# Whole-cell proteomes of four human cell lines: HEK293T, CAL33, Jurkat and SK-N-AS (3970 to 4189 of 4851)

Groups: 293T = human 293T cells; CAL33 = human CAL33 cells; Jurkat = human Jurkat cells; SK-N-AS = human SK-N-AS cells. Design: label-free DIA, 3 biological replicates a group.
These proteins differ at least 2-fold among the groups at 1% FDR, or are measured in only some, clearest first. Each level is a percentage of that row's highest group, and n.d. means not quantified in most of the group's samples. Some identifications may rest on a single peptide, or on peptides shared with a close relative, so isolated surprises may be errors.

* PIBF1 — 293T = 100, CAL33 = 42, Jurkat = 49, SK-N-AS = 83
* AHNAK2 — 293T = 32, CAL33 = 100, Jurkat = 50, SK-N-AS = 42
* SKIC2 — 293T = 70, CAL33 = 59, Jurkat = 50, SK-N-AS = 100
* KIF1C — 293T = 80, CAL33 = 100, Jurkat = 31, SK-N-AS = 49
* IFRD2 — 293T = 100, CAL33 = 48, Jurkat = 39, SK-N-AS = 58
* C1orf122 — 293T = 86, CAL33 = 100, Jurkat = 44, SK-N-AS = 57
* SNX33 — 293T = 39, CAL33 = 100, Jurkat = n.d., SK-N-AS = 28
* BORCS7 — 293T = 100, CAL33 = 31, Jurkat = 82, SK-N-AS = 54
* MRPS30 — 293T = 95, CAL33 = 100, Jurkat = 49, SK-N-AS = 68
* PARVA — 293T = 74, CAL33 = 100, Jurkat = 20, SK-N-AS = 27
* DGAT1 — 293T = 26, CAL33 = 100, Jurkat = 54, SK-N-AS = 35
* ANP32E — 293T = 60, CAL33 = 42, Jurkat = 84, SK-N-AS = 100
* MAPT — 293T = 100, CAL33 = 23, Jurkat = 47, SK-N-AS = 42
* TBC1D17 — 293T = 41, CAL33 = 100, Jurkat = 75, SK-N-AS = 85
* PRIM1 — 293T = 100, CAL33 = 49, Jurkat = 64, SK-N-AS = 55
* CCT8 — 293T = 79, CAL33 = 63, Jurkat = 100, SK-N-AS = 46
* CENPW — 293T = 100, CAL33 = 35, Jurkat = 98, SK-N-AS = 32
* C11orf68 — 293T = 39, CAL33 = 61, Jurkat = 44, SK-N-AS = 100
* RRS1 — 293T = 91, CAL33 = 100, Jurkat = 46, SK-N-AS = 66
* ATP6V0D1 — 293T = 84, CAL33 = 100, Jurkat = 49, SK-N-AS = 77
* ZMYM3 — 293T = 90, CAL33 = 48, Jurkat = 100, SK-N-AS = 90
* KIFC1 — 293T = 45, CAL33 = 59, Jurkat = 100, SK-N-AS = 56
* PTPN13 — 293T = 57, CAL33 = 100, Jurkat = 23, SK-N-AS = 40
* RSBN1 — 293T = 45, CAL33 = 40, Jurkat = 100, SK-N-AS = 38
* GIMAP1-GIMAP5 — 293T = 12, CAL33 = 33, Jurkat = 100, SK-N-AS = n.d.
* HDAC3 — 293T = 50, CAL33 = 53, Jurkat = 100, SK-N-AS = 45
* SOX7 — 293T = 22, CAL33 = 100, Jurkat = n.d., SK-N-AS = n.d.
* TRMT5 — 293T = 67, CAL33 = 47, Jurkat = 67, SK-N-AS = 100
* MRPL37 — 293T = 97, CAL33 = 100, Jurkat = 46, SK-N-AS = 78
* RAD51C — 293T = 100, CAL33 = 56, Jurkat = 75, SK-N-AS = 40
* CACYBP — 293T = 72, CAL33 = 49, Jurkat = 100, SK-N-AS = 73
* GPAM — 293T = 88, CAL33 = 50, Jurkat = 40, SK-N-AS = 100
* DHRS13 — 293T = 39, CAL33 = 85, Jurkat = 100, SK-N-AS = 33
* TMED8 — 293T = 46, CAL33 = 47, Jurkat = 100, SK-N-AS = 68
* RALGPS2 — 293T = 100, CAL33 = 80, Jurkat = 34, SK-N-AS = n.d.
* SGO2 — 293T = 21, CAL33 = 24, Jurkat = 100, SK-N-AS = 59
* MBD3 — 293T = 100, CAL33 = 50, Jurkat = 99, SK-N-AS = 61
* MAST4 — 293T = n.d., CAL33 = 100, Jurkat = 35, SK-N-AS = 54
* RCOR3 — 293T = 59, CAL33 = 48, Jurkat = 100, SK-N-AS = 90
* AP5S1 — 293T = 38, CAL33 = 100, Jurkat = 47, SK-N-AS = 40
* UBXN2B — 293T = 29, CAL33 = n.d., Jurkat = n.d., SK-N-AS = 100
* BOLA1 — 293T = 100, CAL33 = 50, Jurkat = 100, SK-N-AS = 59
* BCAP29 — 293T = 45, CAL33 = 85, Jurkat = 57, SK-N-AS = 100
* TOR1AIP1 — 293T = 49, CAL33 = 77, Jurkat = 85, SK-N-AS = 100
* INPP5F — 293T = 63, CAL33 = 100, Jurkat = 35, SK-N-AS = 96
* B3GNTL1 — 293T = 47, CAL33 = 27, Jurkat = 100, SK-N-AS = 28
* BBLN — 293T = 77, CAL33 = 49, Jurkat = 100, SK-N-AS = 46
* MPHOSPH8 — 293T = 74, CAL33 = 60, Jurkat = 100, SK-N-AS = 47
* CAMSAP2 — 293T = 52, CAL33 = 86, Jurkat = 21, SK-N-AS = 100
* PGAM5 — 293T = 57, CAL33 = 46, Jurkat = 63, SK-N-AS = 100
* ZDHHC4 — 293T = 41, CAL33 = 49, Jurkat = 100, SK-N-AS = 97
* TADA1 — 293T = 100, CAL33 = 47, Jurkat = 66, SK-N-AS = 58
* POLG — 293T = 73, CAL33 = 45, Jurkat = 100, SK-N-AS = 62
* ENOPH1 — 293T = 46, CAL33 = 100, Jurkat = 71, SK-N-AS = 73
* TRAPPC2L — 293T = 100, CAL33 = 30, Jurkat = 77, SK-N-AS = 42
* NUBP1 — 293T = 71, CAL33 = 100, Jurkat = 49, SK-N-AS = 71
* VTI1B — 293T = 50, CAL33 = 75, Jurkat = 49, SK-N-AS = 100
* AXIN1 — 293T = 88, CAL33 = 100, Jurkat = 46, SK-N-AS = 25
* FBN1 — 293T = 33, CAL33 = n.d., Jurkat = 61, SK-N-AS = 100
* PRPF18 — 293T = 82, CAL33 = 47, Jurkat = 100, SK-N-AS = 88
* RAB3A — 293T = 71, CAL33 = 27, Jurkat = 100, SK-N-AS = 70
* APOBEC3G — 293T = n.d., CAL33 = 30, Jurkat = 100, SK-N-AS = n.d.
* ISCU — 293T = 46, CAL33 = 100, Jurkat = 64, SK-N-AS = 67
* PYGO2 — 293T = 69, CAL33 = 100, Jurkat = 46, SK-N-AS = 97
* NRAS — 293T = 58, CAL33 = 44, Jurkat = 100, SK-N-AS = 95
* NSMCE4A — 293T = 94, CAL33 = 49, Jurkat = 100, SK-N-AS = 58
* A0A1W2PRB8 Cofactor required for Sp1 transcriptional activation subunit 6 — 293T = 72, CAL33 = 77, Jurkat = 100, SK-N-AS = 46
* SEC22B — 293T = 60, CAL33 = 46, Jurkat = 95, SK-N-AS = 100
* SLC1A3 — 293T = 100, CAL33 = 35, Jurkat = n.d., SK-N-AS = n.d.
* EHBP1 — 293T = 71, CAL33 = 100, Jurkat = 49, SK-N-AS = 94
* PUS7L — 293T = 91, CAL33 = 42, Jurkat = 100, SK-N-AS = 70
* SPNS1 — 293T = 58, CAL33 = 100, Jurkat = 37, SK-N-AS = 70
* RAB2B — 293T = 61, CAL33 = 39, Jurkat = 100, SK-N-AS = 92
* EMC6 — 293T = 100, CAL33 = 84, Jurkat = 61, SK-N-AS = 25
* PANX1 — 293T = 26, CAL33 = 100, Jurkat = 54, SK-N-AS = 48
* KDM5C — 293T = 100, CAL33 = 54, Jurkat = 42, SK-N-AS = 57
* IFT57 — 293T = 81, CAL33 = 50, Jurkat = 34, SK-N-AS = 100
* ABRAXAS1 — 293T = 77, CAL33 = 33, Jurkat = 100, SK-N-AS = 64
* PATJ — 293T = 34, CAL33 = 100, Jurkat = 30, SK-N-AS = 21
* PHB2 — 293T = 70, CAL33 = 80, Jurkat = 43, SK-N-AS = 100
* CCP110 — 293T = 48, CAL33 = 39, Jurkat = 100, SK-N-AS = 51
* SARAF — 293T = 29, CAL33 = 66, Jurkat = 68, SK-N-AS = 100
* HDHD3 — 293T = 87, CAL33 = 100, Jurkat = 67, SK-N-AS = 44
* UBE2G2 — 293T = 88, CAL33 = 71, Jurkat = 49, SK-N-AS = 100
* CDKAL1 — 293T = 52, CAL33 = 50, Jurkat = 100, SK-N-AS = 63
* MINDY4 — 293T = 42, CAL33 = 82, Jurkat = 22, SK-N-AS = 100
* ZNF593 — 293T = 100, CAL33 = 74, Jurkat = 48, SK-N-AS = 45
* TBL2 — 293T = 83, CAL33 = 100, Jurkat = 49, SK-N-AS = 66
* EPB41L5 — 293T = 41, CAL33 = 70, Jurkat = 43, SK-N-AS = 100
* UBR7 — 293T = 44, CAL33 = 53, Jurkat = 100, SK-N-AS = 62
* MED28 — 293T = 61, CAL33 = 56, Jurkat = 100, SK-N-AS = 40
* GPSM1 — 293T = 100, CAL33 = 44, Jurkat = 42, SK-N-AS = 94
* RP2 — 293T = 50, CAL33 = 61, Jurkat = 100, SK-N-AS = 50
* CRACD — 293T = 37, CAL33 = 49, Jurkat = 21, SK-N-AS = 100
* STK25 — 293T = 100, CAL33 = 42, Jurkat = 48, SK-N-AS = 52
* FBH1 — 293T = 93, CAL33 = 85, Jurkat = 37, SK-N-AS = 100
* CHMP6 — 293T = 44, CAL33 = 60, Jurkat = 64, SK-N-AS = 100
* ZNF148 — 293T = 49, CAL33 = 100, Jurkat = 89, SK-N-AS = 64
* KDM2B — 293T = 61, CAL33 = 27, Jurkat = 100, SK-N-AS = 41
* UNC119B — 293T = 57, CAL33 = 46, Jurkat = 74, SK-N-AS = 100
* UIMC1 — 293T = 99, CAL33 = 46, Jurkat = 100, SK-N-AS = 64
* TCF20 — 293T = 70, CAL33 = 100, Jurkat = 77, SK-N-AS = 44
* CEP76 — 293T = 46, CAL33 = 36, Jurkat = 100, SK-N-AS = 46
* AP1AR — 293T = 58, CAL33 = 48, Jurkat = 49, SK-N-AS = 100
* IMPA2 — 293T = 37, CAL33 = 100, Jurkat = 76, SK-N-AS = 47
* CEP57 — 293T = 21, CAL33 = 33, Jurkat = 100, SK-N-AS = n.d.
* AP3S1 — 293T = 67, CAL33 = 100, Jurkat = 45, SK-N-AS = 97
* BORA — 293T = 100, CAL33 = n.d., Jurkat = 30, SK-N-AS = n.d.
* TMEM43 — 293T = 62, CAL33 = 95, Jurkat = 50, SK-N-AS = 100
* MTRF1 — 293T = 34, CAL33 = 39, Jurkat = 100, SK-N-AS = 80
* IRS1 — 293T = n.d., CAL33 = 100, Jurkat = 42, SK-N-AS = 21
* ELP6 — 293T = 96, CAL33 = 46, Jurkat = 100, SK-N-AS = 55
* MTDH — 293T = 48, CAL33 = 100, Jurkat = 64, SK-N-AS = 43
* USP32 — 293T = 43, CAL33 = 51, Jurkat = 55, SK-N-AS = 100
* CD1D — 293T = 29, CAL33 = n.d., Jurkat = 100, SK-N-AS = n.d.
* DUS1L — 293T = 100, CAL33 = 51, Jurkat = 47, SK-N-AS = 74
* COQ9 — 293T = 82, CAL33 = 100, Jurkat = 49, SK-N-AS = 83
* CCT6B — 293T = 85, CAL33 = 96, Jurkat = 100, SK-N-AS = 47
* SLC25A10 — 293T = 59, CAL33 = 50, Jurkat = 100, SK-N-AS = 40
* ATG14 — 293T = 78, CAL33 = 30, Jurkat = 43, SK-N-AS = 100
* RFC2 — 293T = 70, CAL33 = 63, Jurkat = 100, SK-N-AS = 49
* CHMP1B — 293T = 54, CAL33 = 100, Jurkat = 78, SK-N-AS = 47
* H1-2 — 293T = 80, CAL33 = 74, Jurkat = 100, SK-N-AS = 36
* JADE2 — 293T = n.d., CAL33 = 100, Jurkat = 32, SK-N-AS = 29
* NARF — 293T = 88, CAL33 = 43, Jurkat = 100, SK-N-AS = 58
* ARL5B — 293T = 93, CAL33 = 37, Jurkat = 56, SK-N-AS = 100
* TXLNA — 293T = 100, CAL33 = 67, Jurkat = 48, SK-N-AS = 72
* RNF113A — 293T = 100, CAL33 = 59, Jurkat = 92, SK-N-AS = 48
* KIZ — 293T = 63, CAL33 = 100, Jurkat = 24, SK-N-AS = n.d.
* VHL — 293T = 100, CAL33 = 52, Jurkat = 97, SK-N-AS = 46
* HRAS — 293T = 45, CAL33 = 100, Jurkat = 53, SK-N-AS = 63
* RFT1 — 293T = 69, CAL33 = 51, Jurkat = 100, SK-N-AS = 46
* UBN1 — 293T = 60, CAL33 = 64, Jurkat = 100, SK-N-AS = 47
* CACUL1 — 293T = 75, CAL33 = 100, Jurkat = 40, SK-N-AS = 51
* AGPAT2 — 293T = 25, CAL33 = 100, Jurkat = 30, SK-N-AS = n.d.
* FUT11 — 293T = 65, CAL33 = 39, Jurkat = n.d., SK-N-AS = 100
* TSR3 — 293T = 75, CAL33 = 100, Jurkat = 51, SK-N-AS = 43
* CRYM — 293T = 100, CAL33 = n.d., Jurkat = 30, SK-N-AS = 63
* SDR39U1 — 293T = 67, CAL33 = 39, Jurkat = 100, SK-N-AS = 80
* ARPC3 — 293T = 48, CAL33 = 75, Jurkat = 100, SK-N-AS = 65
* DENND3 — 293T = 36, CAL33 = 47, Jurkat = 100, SK-N-AS = 35
* AMOTL1 — 293T = 61, CAL33 = 100, Jurkat = 67, SK-N-AS = 37
* CAPN15 — 293T = 51, CAL33 = 100, Jurkat = 30, SK-N-AS = 28
* GPAA1 — 293T = 51, CAL33 = 100, Jurkat = 46, SK-N-AS = 69
* SORBS3 — 293T = 37, CAL33 = 100, Jurkat = 86, SK-N-AS = 75
* C6orf120 — 293T = 100, CAL33 = 54, Jurkat = 41, SK-N-AS = 56
* HYI — 293T = 100, CAL33 = 22, Jurkat = n.d., SK-N-AS = 32
* CDK5RAP2 — 293T = 80, CAL33 = 44, Jurkat = 100, SK-N-AS = 70
* FAHD2B — 293T = 28, CAL33 = 31, Jurkat = 100, SK-N-AS = n.d.
* MRPL22 — 293T = 83, CAL33 = 100, Jurkat = 45, SK-N-AS = 64
* ICMT — 293T = 56, CAL33 = 100, Jurkat = 56, SK-N-AS = 28
* YWHAB — 293T = 41, CAL33 = 100, Jurkat = 56, SK-N-AS = 69
* RUBCNL — 293T = 25, CAL33 = n.d., Jurkat = 100, SK-N-AS = n.d.
* FOXK2 — 293T = 88, CAL33 = 48, Jurkat = 81, SK-N-AS = 100
* SOX13 — 293T = 33, CAL33 = 100, Jurkat = n.d., SK-N-AS = n.d.
* SUPT16H — 293T = 80, CAL33 = 48, Jurkat = 100, SK-N-AS = 78
* MTRF1L — 293T = 100, CAL33 = 32, Jurkat = 34, SK-N-AS = 23
* MRPL27 — 293T = 92, CAL33 = 100, Jurkat = 36, SK-N-AS = 60
* DNAJC8 — 293T = 100, CAL33 = 48, Jurkat = 58, SK-N-AS = 61
* C3orf38 — 293T = 100, CAL33 = 39, Jurkat = 87, SK-N-AS = 93
* DGKQ — 293T = 49, CAL33 = 87, Jurkat = 100, SK-N-AS = 28
* NAP1L5 — 293T = n.d., CAL33 = 31, Jurkat = 47, SK-N-AS = 100
* RAF1 — 293T = 93, CAL33 = 48, Jurkat = 100, SK-N-AS = 38
* RNASEL — 293T = 48, CAL33 = 25, Jurkat = 100, SK-N-AS = n.d.
* TASOR2 — 293T = 77, CAL33 = 100, Jurkat = 66, SK-N-AS = 48
* LIN52 — 293T = 89, CAL33 = 26, Jurkat = 100, SK-N-AS = 87
* SSR3 — 293T = 49, CAL33 = 63, Jurkat = 47, SK-N-AS = 100
* LACTB2 — 293T = 100, CAL33 = 94, Jurkat = 43, SK-N-AS = 60
* RACGAP1 — 293T = 70, CAL33 = 100, Jurkat = 62, SK-N-AS = 49
* HERC5 — 293T = 51, CAL33 = 100, Jurkat = 91, SK-N-AS = 45
* SPRED2/SPRED1 — 293T = n.d., CAL33 = 35, Jurkat = n.d., SK-N-AS = 100
* SEPTIN5 — 293T = 53, CAL33 = 31, Jurkat = 100, SK-N-AS = 49
* PBLD — 293T = 89, CAL33 = 100, Jurkat = 32, SK-N-AS = 57
* PPP2R5A — 293T = 47, CAL33 = 100, Jurkat = 88, SK-N-AS = 70
* MPZL1 — 293T = 44, CAL33 = 100, Jurkat = 62, SK-N-AS = 75
* NSMAF — 293T = 42, CAL33 = 97, Jurkat = 100, SK-N-AS = 62
* TPRKB — 293T = 60, CAL33 = 47, Jurkat = 100, SK-N-AS = 58
* ACTBL2 — 293T = 48, CAL33 = 100, Jurkat = 67, SK-N-AS = 88
* IDH3B — 293T = 51, CAL33 = 79, Jurkat = 100, SK-N-AS = 48
* RBBP7 — 293T = 100, CAL33 = 72, Jurkat = 59, SK-N-AS = 45
* PSEN1 — 293T = 80, CAL33 = 78, Jurkat = 34, SK-N-AS = 100
* RIN1 — 293T = 53, CAL33 = 100, Jurkat = 24, SK-N-AS = 79
* ETFA — 293T = 72, CAL33 = 100, Jurkat = 49, SK-N-AS = 62
* NUP43 — 293T = 100, CAL33 = 59, Jurkat = 78, SK-N-AS = 49
* OSBPL10 — 293T = 38, CAL33 = 100, Jurkat = 42, SK-N-AS = 41
* CSTF2T — 293T = 100, CAL33 = 88, Jurkat = 89, SK-N-AS = 45
* MIS18A — 293T = 95, CAL33 = 26, Jurkat = 100, SK-N-AS = 24
* CMPK2 — 293T = 55, CAL33 = 47, Jurkat = 85, SK-N-AS = 100
* TEAD4 — 293T = 100, CAL33 = 54, Jurkat = 26, SK-N-AS = 43
* AGFG2 — 293T = 39, CAL33 = 100, Jurkat = 52, SK-N-AS = 71
* TBC1D22B — 293T = 45, CAL33 = 100, Jurkat = 66, SK-N-AS = 25
* WDR45B — 293T = 72, CAL33 = 58, Jurkat = 42, SK-N-AS = 100
* CADM4 — 293T = 100, CAL33 = 58, Jurkat = 23, SK-N-AS = n.d.
* KCMF1 — 293T = 49, CAL33 = 100, Jurkat = 83, SK-N-AS = 84
* ITFG1 — 293T = 43, CAL33 = 100, Jurkat = 44, SK-N-AS = 99
* PHC2 — 293T = 74, CAL33 = 42, Jurkat = 57, SK-N-AS = 100
* CTU2 — 293T = 100, CAL33 = 72, Jurkat = 44, SK-N-AS = 71
* RASAL2 — 293T = 47, CAL33 = 100, Jurkat = 35, SK-N-AS = 85
* SP110 — 293T = 34, CAL33 = 63, Jurkat = 100, SK-N-AS = 47
* PTTG1IP — 293T = 33, CAL33 = 100, Jurkat = 43, SK-N-AS = 41
* SEC61A2 — 293T = 100, CAL33 = 33, Jurkat = 28, SK-N-AS = 24
* TOM1 — 293T = 100, CAL33 = 62, Jurkat = 63, SK-N-AS = 50
* CAMLG — 293T = 77, CAL33 = 42, Jurkat = 100, SK-N-AS = 67
* VEZF1 — 293T = 49, CAL33 = 50, Jurkat = 100, SK-N-AS = 90
* KIF21A — 293T = 50, CAL33 = 46, Jurkat = 42, SK-N-AS = 100
* CSGALNACT2 — 293T = 53, CAL33 = 27, Jurkat = 69, SK-N-AS = 100
* OS9 — 293T = 50, CAL33 = 62, Jurkat = 46, SK-N-AS = 100
* NBDY — 293T = 90, CAL33 = 34, Jurkat = 63, SK-N-AS = 100
* PPP2R2D — 293T = 61, CAL33 = 100, Jurkat = 77, SK-N-AS = 38
* FAM118B — 293T = 100, CAL33 = 39, Jurkat = 55, SK-N-AS = 35
* LMBRD2 — 293T = 35, CAL33 = 43, Jurkat = 100, SK-N-AS = 83
* MAPK7 — 293T = 100, CAL33 = 40, Jurkat = 56, SK-N-AS = 35
* NAA20 — 293T = 78, CAL33 = 69, Jurkat = 49, SK-N-AS = 100
* YAP1 — 293T = 62, CAL33 = 100, Jurkat = 22, SK-N-AS = 45
* CHD2 — 293T = 57, CAL33 = 61, Jurkat = 100, SK-N-AS = 47
* RHEB — 293T = 52, CAL33 = 59, Jurkat = 41, SK-N-AS = 100
* PHKB — 293T = 50, CAL33 = 85, Jurkat = 100, SK-N-AS = 69
* GAB1 — 293T = 46, CAL33 = 38, Jurkat = n.d., SK-N-AS = 100
* PRMT9 — 293T = 87, CAL33 = 40, Jurkat = 72, SK-N-AS = 100
* FOCAD — 293T = 75, CAL33 = 100, Jurkat = 86, SK-N-AS = 45